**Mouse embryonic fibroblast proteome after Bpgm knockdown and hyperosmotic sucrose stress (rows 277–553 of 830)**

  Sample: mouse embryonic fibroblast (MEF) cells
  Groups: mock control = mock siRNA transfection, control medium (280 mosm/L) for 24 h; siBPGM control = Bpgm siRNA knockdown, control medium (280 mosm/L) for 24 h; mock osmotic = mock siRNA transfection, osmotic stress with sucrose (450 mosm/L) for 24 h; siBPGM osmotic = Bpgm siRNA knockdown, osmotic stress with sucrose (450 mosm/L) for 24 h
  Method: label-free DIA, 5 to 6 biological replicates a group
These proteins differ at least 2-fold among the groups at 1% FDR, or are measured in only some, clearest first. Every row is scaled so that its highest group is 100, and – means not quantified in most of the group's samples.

Tmem263: mock control = 100, siBPGM control = 78, mock osmotic = 27, siBPGM osmotic = 23; Slc25a13: mock control = 49, siBPGM control = 53, mock osmotic = 100, siBPGM osmotic = 96; Mafg: mock control = 29, siBPGM control = 43, mock osmotic = 100, siBPGM osmotic = 85; Slc7a1: mock control = 40, siBPGM control = 36, mock osmotic = 99, siBPGM osmotic = 100; Akr1b8: mock control = 35, siBPGM control = 51, mock osmotic = 100, siBPGM osmotic = 82; Atl2: mock control = 41, siBPGM control = 53, mock osmotic = 95, siBPGM osmotic = 100; Wt1: mock control = 100, siBPGM control = 83, mock osmotic = 46, siBPGM osmotic = 39; Cep43: mock control = 41, siBPGM control = 25, mock osmotic = 81, siBPGM osmotic = 100; Iap: mock control = 22, siBPGM control = 25, mock osmotic = 100, siBPGM osmotic = 95; Ndufaf2: mock control = 48, siBPGM control = 43, mock osmotic = 100, siBPGM osmotic = 90; H1-2: mock control = 100, siBPGM control = 95, mock osmotic = 55, siBPGM osmotic = 41; Uba2: mock control = 100, siBPGM control = 98, mock osmotic = 47, siBPGM osmotic = 53; Acsl3: mock control = 52, siBPGM control = 46, mock osmotic = 100, siBPGM osmotic = 94; Hnrnpc: mock control = 52, siBPGM control = 50, mock osmotic = 100, siBPGM osmotic = 90; Nutf2: mock control = 79, siBPGM control = 100, mock osmotic = 29, siBPGM osmotic = 43; Maoa: mock control = 51, siBPGM control = 48, mock osmotic = 100, siBPGM osmotic = 99; Cux1: mock control = 60, siBPGM control = 42, mock osmotic = 100, siBPGM osmotic = 61; Suox: mock control = 32, siBPGM control = 46, mock osmotic = 90, siBPGM osmotic = 100; Usp36: mock control = 100, siBPGM control = 84, mock osmotic = 42, siBPGM osmotic = 28; Ddx52: mock control = 39, siBPGM control = 39, mock osmotic = 100, siBPGM osmotic = 98; Spdl1: mock control = 30, siBPGM control = 24, mock osmotic = 100, siBPGM osmotic = 90; Tbcb: mock control = 100, siBPGM control = 93, mock osmotic = 46, siBPGM osmotic = 50; Copz1: mock control = 100, siBPGM control = 82, mock osmotic = 51, siBPGM osmotic = 35.
Pea15: mock control = 99, siBPGM control = 100, mock osmotic = 45, siBPGM osmotic = 38; Nadk2: mock control = 43, siBPGM control = 46, mock osmotic = 100, siBPGM osmotic = 93; Exoc6: mock control = 100, siBPGM control = 85, mock osmotic = 20, siBPGM osmotic = 30; Map1b: mock control = 93, siBPGM control = 100, mock osmotic = 42, siBPGM osmotic = 47; Tmem43: mock control = 50, siBPGM control = 49, mock osmotic = 100, siBPGM osmotic = 98; Ldlr: mock control = 44, siBPGM control = 49, mock osmotic = 91, siBPGM osmotic = 100; Tbc1d15: mock control = 57, siBPGM control = 49, mock osmotic = 88, siBPGM osmotic = 100; Ythdc1: mock control = 40, siBPGM control = 44, mock osmotic = 100, siBPGM osmotic = 81; Fbln2: mock control = 88, siBPGM control = 100, mock osmotic = 54, siBPGM osmotic = 48; Cip2a: mock control = 100, siBPGM control = 81, mock osmotic = 51, siBPGM osmotic = 43; Bsg: mock control = 54, siBPGM control = 49, mock osmotic = 100, siBPGM osmotic = 94; Acsl4: mock control = 42, siBPGM control = 44, mock osmotic = 87, siBPGM osmotic = 100; Eml4: mock control = 81, siBPGM control = 100, mock osmotic = 44, siBPGM osmotic = 44; Kcmf1: mock control = 100, siBPGM control = 94, mock osmotic = 36, siBPGM osmotic = 43; Gltp: mock control = 100, siBPGM control = 74, mock osmotic = 27, siBPGM osmotic = 35; Krt8/Prph/Vim/…: mock control = 53, siBPGM control = 50, mock osmotic = 100, siBPGM osmotic = 94; Dhcr24: mock control = 44, siBPGM control = 44, mock osmotic = 96, siBPGM osmotic = 100; Dbi: mock control = 16, siBPGM control = 100, mock osmotic = 56, siBPGM osmotic = 56; Tmsb4x: mock control = 41, siBPGM control = 100, mock osmotic = 32, siBPGM osmotic = 35; Mrps6: mock control = 44, siBPGM control = 33, mock osmotic = 90, siBPGM osmotic = 100; Ptp4a2/Ptp4a1: mock control = 33, siBPGM control = 33, mock osmotic = 89, siBPGM osmotic = 100; Ildr2: mock control = 27, siBPGM control = –, mock osmotic = 100, siBPGM osmotic = 93; Arfgap2: mock control = 100, siBPGM control = 76, mock osmotic = 48, siBPGM osmotic = 32.
Huwe1: mock control = 99, siBPGM control = 100, mock osmotic = 48, siBPGM osmotic = 60; Cep170b: mock control = 100, siBPGM control = 97, mock osmotic = 33, siBPGM osmotic = 38; Gas1: mock control = 100, siBPGM control = 88, mock osmotic = 47, siBPGM osmotic = 34; Pebp1: mock control = 97, siBPGM control = 100, mock osmotic = 47, siBPGM osmotic = 54; Ddx47: mock control = 43, siBPGM control = 47, mock osmotic = 96, siBPGM osmotic = 100; Sema3e: mock control = 44, siBPGM control = 29, mock osmotic = 79, siBPGM osmotic = 100; Noa1: mock control = –, siBPGM control = 37, mock osmotic = 89, siBPGM osmotic = 100; Sntb2: mock control = 45, siBPGM control = 57, mock osmotic = 99, siBPGM osmotic = 100; Vps28: mock control = 100, siBPGM control = 77, mock osmotic = 20, siBPGM osmotic = 47; Yars2: mock control = 47, siBPGM control = 50, mock osmotic = 96, siBPGM osmotic = 100; Nucks1: mock control = 94, siBPGM control = 100, mock osmotic = 43, siBPGM osmotic = 46; Sap18: mock control = 57, siBPGM control = 49, mock osmotic = 100, siBPGM osmotic = 81; Dcn: mock control = 38, siBPGM control = 40, mock osmotic = 84, siBPGM osmotic = 100; Arpp19: mock control = 100, siBPGM control = 95, mock osmotic = 41, siBPGM osmotic = 47; Sri: mock control = 95, siBPGM control = 100, mock osmotic = 51, siBPGM osmotic = 39; Pycr3: mock control = 100, siBPGM control = 91, mock osmotic = 42, siBPGM osmotic = 39; Ldb1: mock control = 99, siBPGM control = 100, mock osmotic = 26, siBPGM osmotic = –; Col4a2: mock control = 45, siBPGM control = 55, mock osmotic = 100, siBPGM osmotic = 84; Fam241a: mock control = 41, siBPGM control = 28, mock osmotic = 100, siBPGM osmotic = 86; Apbb2: mock control = 46, siBPGM control = 45, mock osmotic = 80, siBPGM osmotic = 100; Rpp25: mock control = 22, siBPGM control = 42, mock osmotic = 98, siBPGM osmotic = 100; Tma7: mock control = 97, siBPGM control = 100, mock osmotic = 36, siBPGM osmotic = 35; Ddx54: mock control = 53, siBPGM control = 49, mock osmotic = 100, siBPGM osmotic = 87.
Glod4: mock control = 100, siBPGM control = 97, mock osmotic = 52, siBPGM osmotic = 46; Ptgs1: mock control = 49, siBPGM control = 36, mock osmotic = 100, siBPGM osmotic = 96; Lamp1: mock control = 52, siBPGM control = 43, mock osmotic = 100, siBPGM osmotic = 97; Ttc3: mock control = 100, siBPGM control = 76, mock osmotic = 34, siBPGM osmotic = 22; Rabl6: mock control = 100, siBPGM control = 91, mock osmotic = 33, siBPGM osmotic = 59; FRRS1: mock control = 30, siBPGM control = 45, mock osmotic = 74, siBPGM osmotic = 100; Kct2: mock control = 51, siBPGM control = 31, mock osmotic = 100, siBPGM osmotic = 91; Epb41l5: mock control = 34, siBPGM control = 44, mock osmotic = 83, siBPGM osmotic = 100; Aspscr1: mock control = 84, siBPGM control = 100, mock osmotic = 36, siBPGM osmotic = 40; Pgls: mock control = 100, siBPGM control = 71, mock osmotic = 33, siBPGM osmotic = 31; Slc39a10: mock control = 24, siBPGM control = 50, mock osmotic = 100, siBPGM osmotic = 86; Cers6: mock control = 48, siBPGM control = 39, mock osmotic = 100, siBPGM osmotic = 99; Grpel2: mock control = –, siBPGM control = 27, mock osmotic = 100, siBPGM osmotic = 75; Rbm19: mock control = 53, siBPGM control = 48, mock osmotic = 100, siBPGM osmotic = 91; Zfp41: mock control = 100, siBPGM control = 64, mock osmotic = –, siBPGM osmotic = 19; Gbp3: mock control = 29, siBPGM control = 100, mock osmotic = –, siBPGM osmotic = 20; Med1: mock control = 97, siBPGM control = 100, mock osmotic = 52, siBPGM osmotic = 47; Agfg2: mock control = 40, siBPGM control = 51, mock osmotic = 100, siBPGM osmotic = 94; Pip4k2c: mock control = 33, siBPGM control = 30, mock osmotic = 82, siBPGM osmotic = 100; Tgfbr1: mock control = –, siBPGM control = 27, mock osmotic = 78, siBPGM osmotic = 100; Luc7l3: mock control = 49, siBPGM control = 52, mock osmotic = 100, siBPGM osmotic = 96; Vamp8: mock control = 50, siBPGM control = 47, mock osmotic = 100, siBPGM osmotic = 92; Ifitm3: mock control = 22, siBPGM control = 87, mock osmotic = 99, siBPGM osmotic = 100.
Gprc5a: mock control = 41, siBPGM control = 47, mock osmotic = 100, siBPGM osmotic = 90; Atad5: mock control = 89, siBPGM control = 100, mock osmotic = 43, siBPGM osmotic = 31; Crip2: mock control = 100, siBPGM control = 78, mock osmotic = 45, siBPGM osmotic = 44; Tasor: mock control = 39, siBPGM control = 35, mock osmotic = 86, siBPGM osmotic = 100; M6pr: mock control = 48, siBPGM control = 44, mock osmotic = 88, siBPGM osmotic = 100; Hk2: mock control = 57, siBPGM control = 49, mock osmotic = 97, siBPGM osmotic = 100; Man1a1: mock control = 30, siBPGM control = 40, mock osmotic = 100, siBPGM osmotic = 80; Hmgcr: mock control = 29, siBPGM control = 50, mock osmotic = 85, siBPGM osmotic = 100; Il1rap: mock control = –, siBPGM control = 24, mock osmotic = 92, siBPGM osmotic = 100; Rab22a: mock control = 34, siBPGM control = 48, mock osmotic = 99, siBPGM osmotic = 100; Ca5b: mock control = –, siBPGM control = 27, mock osmotic = 100, siBPGM osmotic = 85; Rps6ka3: mock control = 96, siBPGM control = 100, mock osmotic = 39, siBPGM osmotic = 51; Tra2a: mock control = 33, siBPGM control = 70, mock osmotic = 100, siBPGM osmotic = 74; Col5a1: mock control = 87, siBPGM control = 100, mock osmotic = 23, siBPGM osmotic = 33; Dnajc16: mock control = 43, siBPGM control = 32, mock osmotic = 74, siBPGM osmotic = 100; Acox1: mock control = 49, siBPGM control = 54, mock osmotic = 86, siBPGM osmotic = 100; Myl6: mock control = 77, siBPGM control = 100, mock osmotic = 44, siBPGM osmotic = 59; Vat1: mock control = 48, siBPGM control = 57, mock osmotic = 95, siBPGM osmotic = 100; Hmgb3: mock control = 100, siBPGM control = 89, mock osmotic = 43, siBPGM osmotic = 40; Tpbg: mock control = 21, siBPGM control = 34, mock osmotic = 100, siBPGM osmotic = 90; Vasp: mock control = 100, siBPGM control = 90, mock osmotic = 54, siBPGM osmotic = 44; Pbxip1: mock control = 34, siBPGM control = 46, mock osmotic = 93, siBPGM osmotic = 100; Nsdhl: mock control = 49, siBPGM control = 49, mock osmotic = 96, siBPGM osmotic = 100.
Spc25: mock control = 100, siBPGM control = 90, mock osmotic = 34, siBPGM osmotic = 35; Mef2d: mock control = 88, siBPGM control = 100, mock osmotic = 22, siBPGM osmotic = 33; Zfand6: mock control = 100, siBPGM control = 83, mock osmotic = 38, siBPGM osmotic = 34; Cx3cl1: mock control = 48, siBPGM control = 100, mock osmotic = 24, siBPGM osmotic = 37; Camsap1: mock control = 81, siBPGM control = 100, mock osmotic = 42, siBPGM osmotic = 30; Carm1: mock control = 100, siBPGM control = 86, mock osmotic = 44, siBPGM osmotic = 37; Mtss1: mock control = 83, siBPGM control = 100, mock osmotic = 40, siBPGM osmotic = 32; Xrcc5: mock control = 100, siBPGM control = 95, mock osmotic = 47, siBPGM osmotic = 56; Samd9l: mock control = 68, siBPGM control = 100, mock osmotic = 34, siBPGM osmotic = 24; Uqcr10: mock control = 31, siBPGM control = 73, mock osmotic = 100, siBPGM osmotic = 67; Cdc20: mock control = 53, siBPGM control = 46, mock osmotic = 99, siBPGM osmotic = 100; Ccnt1: mock control = 41, siBPGM control = 45, mock osmotic = 91, siBPGM osmotic = 100; Haus1: mock control = 99, siBPGM control = 100, mock osmotic = 22, siBPGM osmotic = –; Plaur: mock control = 29, siBPGM control = 38, mock osmotic = 95, siBPGM osmotic = 100; P3h4: mock control = 84, siBPGM control = 100, mock osmotic = 33, siBPGM osmotic = 38; Cd63: mock control = 30, siBPGM control = 28, mock osmotic = 74, siBPGM osmotic = 100; Dab2: mock control = 100, siBPGM control = 92, mock osmotic = 48, siBPGM osmotic = 51; Ptprj: mock control = 37, siBPGM control = 35, mock osmotic = 100, siBPGM osmotic = 96; Senp1: mock control = 45, siBPGM control = 47, mock osmotic = 98, siBPGM osmotic = 100; Vamp7: mock control = 53, siBPGM control = 45, mock osmotic = 100, siBPGM osmotic = 98; Cystm1: mock control = 33, siBPGM control = 24, mock osmotic = 77, siBPGM osmotic = 100; Prkra: mock control = 82, siBPGM control = 100, mock osmotic = 30, siBPGM osmotic = 34; Htra1: mock control = 37, siBPGM control = 49, mock osmotic = 97, siBPGM osmotic = 100.
Itga3: mock control = 47, siBPGM control = 62, mock osmotic = 100, siBPGM osmotic = 87; Strn4: mock control = 100, siBPGM control = 100, mock osmotic = 39, siBPGM osmotic = 31; Nae1: mock control = 100, siBPGM control = 85, mock osmotic = 44, siBPGM osmotic = 51; Lims1: mock control = 86, siBPGM control = 100, mock osmotic = 47, siBPGM osmotic = 56; Papss1: mock control = 99, siBPGM control = 100, mock osmotic = 45, siBPGM osmotic = 63; Casp7: mock control = 100, siBPGM control = 95, mock osmotic = 30, siBPGM osmotic = 49; Nelfe: mock control = 100, siBPGM control = 84, mock osmotic = 49, siBPGM osmotic = 44; Nmral1: mock control = 100, siBPGM control = 98, mock osmotic = 44, siBPGM osmotic = 58; Cdc42ep1: mock control = 100, siBPGM control = 87, mock osmotic = 60, siBPGM osmotic = 43; Ddx39a/Ddx39b: mock control = 39, siBPGM control = 60, mock osmotic = 85, siBPGM osmotic = 100; Scamp2: mock control = 25, siBPGM control = 30, mock osmotic = 85, siBPGM osmotic = 100; Serpinb1a: mock control = 100, siBPGM control = 83, mock osmotic = –, siBPGM osmotic = 33; Rbm34: mock control = 59, siBPGM control = 50, mock osmotic = 100, siBPGM osmotic = 83; Gpr39: mock control = 40, siBPGM control = 52, mock osmotic = 100, siBPGM osmotic = 87; Gstp1: mock control = 81, siBPGM control = 100, mock osmotic = 51, siBPGM osmotic = 43; Mkrn2: mock control = 100, siBPGM control = 71, mock osmotic = 30, siBPGM osmotic = 31; Rilpl2: mock control = 31, siBPGM control = 33, mock osmotic = 89, siBPGM osmotic = 100; Pip5k1a: mock control = 29, siBPGM control = 45, mock osmotic = 80, siBPGM osmotic = 100; Znf687: mock control = 100, siBPGM control = 45, mock osmotic = 47, siBPGM osmotic = 21; Zc3h3: mock control = 52, siBPGM control = 36, mock osmotic = 99, siBPGM osmotic = 100; Kdm3b: mock control = 100, siBPGM control = 74, mock osmotic = 36, siBPGM osmotic = 34; Slc38a1: mock control = 44, siBPGM control = 42, mock osmotic = 100, siBPGM osmotic = 81; Utp14a: mock control = 57, siBPGM control = 48, mock osmotic = 100, siBPGM osmotic = 92.
Gss: mock control = 89, siBPGM control = 100, mock osmotic = 48, siBPGM osmotic = 50; Gja1: mock control = 49, siBPGM control = 51, mock osmotic = 100, siBPGM osmotic = 97; Slc30a5: mock control = 33, siBPGM control = 100, mock osmotic = 26, siBPGM osmotic = –; Eml3: mock control = 100, siBPGM control = 96, mock osmotic = 40, siBPGM osmotic = 45; Ccdc43: mock control = 97, siBPGM control = 100, mock osmotic = 26, siBPGM osmotic = 28; Arhgdib: mock control = 91, siBPGM control = 100, mock osmotic = 46, siBPGM osmotic = 48; Nsmce2: mock control = 54, siBPGM control = 44, mock osmotic = 93, siBPGM osmotic = 100; Plpp1: mock control = 34, siBPGM control = 33, mock osmotic = 91, siBPGM osmotic = 100; Chmp2b: mock control = 42, siBPGM control = 40, mock osmotic = 100, siBPGM osmotic = 91; Uncharacterized protein C1orf198 homolog (Q8C3W1): mock control = 80, siBPGM control = 100, mock osmotic = 45, siBPGM osmotic = 43; Bcar1: mock control = 44, siBPGM control = 55, mock osmotic = 67, siBPGM osmotic = 100; Tsen34: mock control = 86, siBPGM control = 100, mock osmotic = 31, siBPGM osmotic = 30; Ric8a: mock control = 100, siBPGM control = 75, mock osmotic = 44, siBPGM osmotic = 45; Fhl2: mock control = 100, siBPGM control = 97, mock osmotic = 51, siBPGM osmotic = 43; Hexa: mock control = 50, siBPGM control = 58, mock osmotic = 90, siBPGM osmotic = 100; Rpa3: mock control = 100, siBPGM control = 72, mock osmotic = 37, siBPGM osmotic = 47; Micall2: mock control = 87, siBPGM control = 100, mock osmotic = 43, siBPGM osmotic = 49; Atox1: mock control = 100, siBPGM control = 97, mock osmotic = 29, siBPGM osmotic = 46; Wnk1: mock control = 95, siBPGM control = 100, mock osmotic = 40, siBPGM osmotic = 32; Pawr: mock control = 88, siBPGM control = 100, mock osmotic = 62, siBPGM osmotic = 46; Hmgn2: mock control = 31, siBPGM control = 25, mock osmotic = 28, siBPGM osmotic = 100; Mycbp2: mock control = 96, siBPGM control = 100, mock osmotic = 37, siBPGM osmotic = 43; Krt19: mock control = 45, siBPGM control = 36, mock osmotic = 100, siBPGM osmotic = 72.
Gulp1: mock control = 89, siBPGM control = 100, mock osmotic = 57, siBPGM osmotic = 46; Rrm2: mock control = 99, siBPGM control = 100, mock osmotic = 50, siBPGM osmotic = 57; Lancl1: mock control = 100, siBPGM control = 90, mock osmotic = 63, siBPGM osmotic = 30; Cfdp1: mock control = 99, siBPGM control = 100, mock osmotic = 48, siBPGM osmotic = 54; Myh11/Myh9: mock control = 76, siBPGM control = 100, mock osmotic = 49, siBPGM osmotic = 53; Sord: mock control = 45, siBPGM control = 39, mock osmotic = 85, siBPGM osmotic = 100; Ilkap: mock control = 83, siBPGM control = 100, mock osmotic = 40, siBPGM osmotic = 40; Soat1: mock control = 44, siBPGM control = 75, mock osmotic = 100, siBPGM osmotic = 100; Map1a: mock control = 90, siBPGM control = 100, mock osmotic = 33, siBPGM osmotic = 47; Rgs10: mock control = 90, siBPGM control = 100, mock osmotic = 42, siBPGM osmotic = 38; Wdr46: mock control = 49, siBPGM control = 64, mock osmotic = 100, siBPGM osmotic = 88; Rbx1: mock control = 100, siBPGM control = 59, mock osmotic = 27, siBPGM osmotic = 20; Jpt1: mock control = 64, siBPGM control = 100, mock osmotic = 36, siBPGM osmotic = 40; Tyms: mock control = 100, siBPGM control = 78, mock osmotic = 46, siBPGM osmotic = 56; Unc119: mock control = 87, siBPGM control = 100, mock osmotic = 42, siBPGM osmotic = 38; Cbll1: mock control = –, siBPGM control = 26, mock osmotic = 93, siBPGM osmotic = 100; Arhgap29: mock control = 100, siBPGM control = 80, mock osmotic = 33, siBPGM osmotic = 37; Hexim1: mock control = 43, siBPGM control = 44, mock osmotic = 99, siBPGM osmotic = 100; Stat5a/Stat5b: mock control = 86, siBPGM control = 100, mock osmotic = 45, siBPGM osmotic = 32; Ptma: mock control = 98, siBPGM control = 100, mock osmotic = 54, siBPGM osmotic = 33; Them6: mock control = 27, siBPGM control = 40, mock osmotic = 82, siBPGM osmotic = 100; Msmo1: mock control = 26, siBPGM control = 31, mock osmotic = 87, siBPGM osmotic = 100; Hs6st2: mock control = –, siBPGM control = 44, mock osmotic = 98, siBPGM osmotic = 100.
Sdf2: mock control = 42, siBPGM control = 44, mock osmotic = 96, siBPGM osmotic = 100; Dnaja1: mock control = 41, siBPGM control = 47, mock osmotic = 100, siBPGM osmotic = 90; Clcn5: mock control = 35, siBPGM control = 33, mock osmotic = 94, siBPGM osmotic = 100; Raf1: mock control = 100, siBPGM control = 74, mock osmotic = 28, siBPGM osmotic = –; Atp6v1d: mock control = 33, siBPGM control = 35, mock osmotic = 100, siBPGM osmotic = 93; Csnk1e: mock control = 92, siBPGM control = 100, mock osmotic = 51, siBPGM osmotic = 42; Pbk: mock control = 100, siBPGM control = 94, mock osmotic = 32, siBPGM osmotic = 40; Myl3: mock control = 39, siBPGM control = 100, mock osmotic = 38, siBPGM osmotic = 32; Tmco1: mock control = 40, siBPGM control = 68, mock osmotic = 100, siBPGM osmotic = 58; Hnrnpab: mock control = 49, siBPGM control = 85, mock osmotic = 100, siBPGM osmotic = 98; Nol10: mock control = 45, siBPGM control = 52, mock osmotic = 100, siBPGM osmotic = 97; Acp1: mock control = 75, siBPGM control = 100, mock osmotic = 30, siBPGM osmotic = 66; Gsdmd: mock control = 100, siBPGM control = 86, mock osmotic = 60, siBPGM osmotic = 49; Flrt2: mock control = –, siBPGM control = 37, mock osmotic = 100, siBPGM osmotic = 80; Gba1: mock control = 43, siBPGM control = 43, mock osmotic = 100, siBPGM osmotic = 93; Arsa: mock control = 26, siBPGM control = 50, mock osmotic = 61, siBPGM osmotic = 100; Rnaseh2a: mock control = 100, siBPGM control = 89, mock osmotic = 30, siBPGM osmotic = 35; Sh3pxd2b: mock control = 92, siBPGM control = 100, mock osmotic = 39, siBPGM osmotic = 47; Ranbp9: mock control = 100, siBPGM control = 79, mock osmotic = 27, siBPGM osmotic = 70; Mcu: mock control = 42, siBPGM control = 44, mock osmotic = 100, siBPGM osmotic = 70; Cttnbp2nl: mock control = 96, siBPGM control = 100, mock osmotic = 43, siBPGM osmotic = 57; Rybp: mock control = 37, siBPGM control = 64, mock osmotic = 96, siBPGM osmotic = 100; Wwp2: mock control = 28, siBPGM control = 36, mock osmotic = 100, siBPGM osmotic = 84.
Atg101: mock control = –, siBPGM control = 28, mock osmotic = 71, siBPGM osmotic = 100; Cdk5: mock control = 98, siBPGM control = 100, mock osmotic = 50, siBPGM osmotic = 40; Smap: mock control = 100, siBPGM control = 94, mock osmotic = 48, siBPGM osmotic = 53; Ghitm: mock control = 48, siBPGM control = 41, mock osmotic = 100, siBPGM osmotic = 79; Degs1: mock control = 53, siBPGM control = 38, mock osmotic = 67, siBPGM osmotic = 100; Nit1: mock control = 100, siBPGM control = 98, mock osmotic = 30, siBPGM osmotic = 30; Atp6v1h: mock control = 56, siBPGM control = 49, mock osmotic = 99, siBPGM osmotic = 100; Crebbp: mock control = 100, siBPGM control = 94, mock osmotic = 50, siBPGM osmotic = 34; Git1: mock control = 90, siBPGM control = 100, mock osmotic = 39, siBPGM osmotic = 62; Ddr2: mock control = 44, siBPGM control = 41, mock osmotic = 100, siBPGM osmotic = 94; Lrrc58: mock control = 86, siBPGM control = 100, mock osmotic = 40, siBPGM osmotic = 64; Amot: mock control = 39, siBPGM control = 46, mock osmotic = 23, siBPGM osmotic = 100; Nckap5l: mock control = –, siBPGM control = 30, mock osmotic = 100, siBPGM osmotic = –; Pola1: mock control = 99, siBPGM control = 100, mock osmotic = 52, siBPGM osmotic = 48; Vma22: mock control = 47, siBPGM control = 52, mock osmotic = 86, siBPGM osmotic = 100; Ncor2: mock control = 88, siBPGM control = 100, mock osmotic = 45, siBPGM osmotic = 58; Dda1: mock control = 100, siBPGM control = 96, mock osmotic = 29, siBPGM osmotic = –; Ccnb1: mock control = 40, siBPGM control = 40, mock osmotic = 82, siBPGM osmotic = 100; Jun: mock control = 39, siBPGM control = 34, mock osmotic = 100, siBPGM osmotic = 89; Recql4: mock control = 35, siBPGM control = 39, mock osmotic = 100, siBPGM osmotic = 94; Otud7b: mock control = 51, siBPGM control = 41, mock osmotic = 79, siBPGM osmotic = 100; Psmg1: mock control = 100, siBPGM control = 85, mock osmotic = 52, siBPGM osmotic = 48; Agap3: mock control = 85, siBPGM control = 100, mock osmotic = 59, siBPGM osmotic = 33.
Mtf2: mock control = 43, siBPGM control = 49, mock osmotic = 100, siBPGM osmotic = 93; Rps12: mock control = 74, siBPGM control = 100, mock osmotic = 51, siBPGM osmotic = 46; Tango6: mock control = 100, siBPGM control = 79, mock osmotic = 37, siBPGM osmotic = 45; Adam17: mock control = 38, siBPGM control = 44, mock osmotic = 100, siBPGM osmotic = 88; Mpi: mock control = 100, siBPGM control = 87, mock osmotic = 45, siBPGM osmotic = 49; Dcaf8: mock control = 100, siBPGM control = 82, mock osmotic = 45, siBPGM osmotic = 40; Cdk7: mock control = 100, siBPGM control = 96, mock osmotic = 49, siBPGM osmotic = 52; Lrrc41: mock control = 100, siBPGM control = 96, mock osmotic = 50, siBPGM osmotic = 48; Polrmt: mock control = 42, siBPGM control = 43, mock osmotic = 88, siBPGM osmotic = 100; Rbsn: mock control = 79, siBPGM control = 99, mock osmotic = 100, siBPGM osmotic = 31; Itpr1: mock control = 100, siBPGM control = 87, mock osmotic = 46, siBPGM osmotic = 44; Prp4k: mock control = 65, siBPGM control = 45, mock osmotic = 89, siBPGM osmotic = 100; Nit2: mock control = 100, siBPGM control = 72, mock osmotic = 58, siBPGM osmotic = 42; Hook3: mock control = 89, siBPGM control = 100, mock osmotic = 48, siBPGM osmotic = 67; Tmem132a: mock control = 31, siBPGM control = 57, mock osmotic = 73, siBPGM osmotic = 100; Rpf1: mock control = 56, siBPGM control = 43, mock osmotic = 100, siBPGM osmotic = 92; Ube3a: mock control = 100, siBPGM control = 82, mock osmotic = 37, siBPGM osmotic = 36; Slc27a3: mock control = 49, siBPGM control = 51, mock osmotic = 100, siBPGM osmotic = 98; Rbm12: mock control = 100, siBPGM control = 80, mock osmotic = 49, siBPGM osmotic = 40; Mlh1: mock control = 81, siBPGM control = 100, mock osmotic = –, siBPGM osmotic = 35; Gtf2h2: mock control = 49, siBPGM control = 23, mock osmotic = 69, siBPGM osmotic = 100; Bnip3: mock control = –, siBPGM control = 34, mock osmotic = 79, siBPGM osmotic = 100; Hgsnat: mock control = 80, siBPGM control = 83, mock osmotic = 25, siBPGM osmotic = 100.
Cdh2: mock control = 44, siBPGM control = 49, mock osmotic = 99, siBPGM osmotic = 100.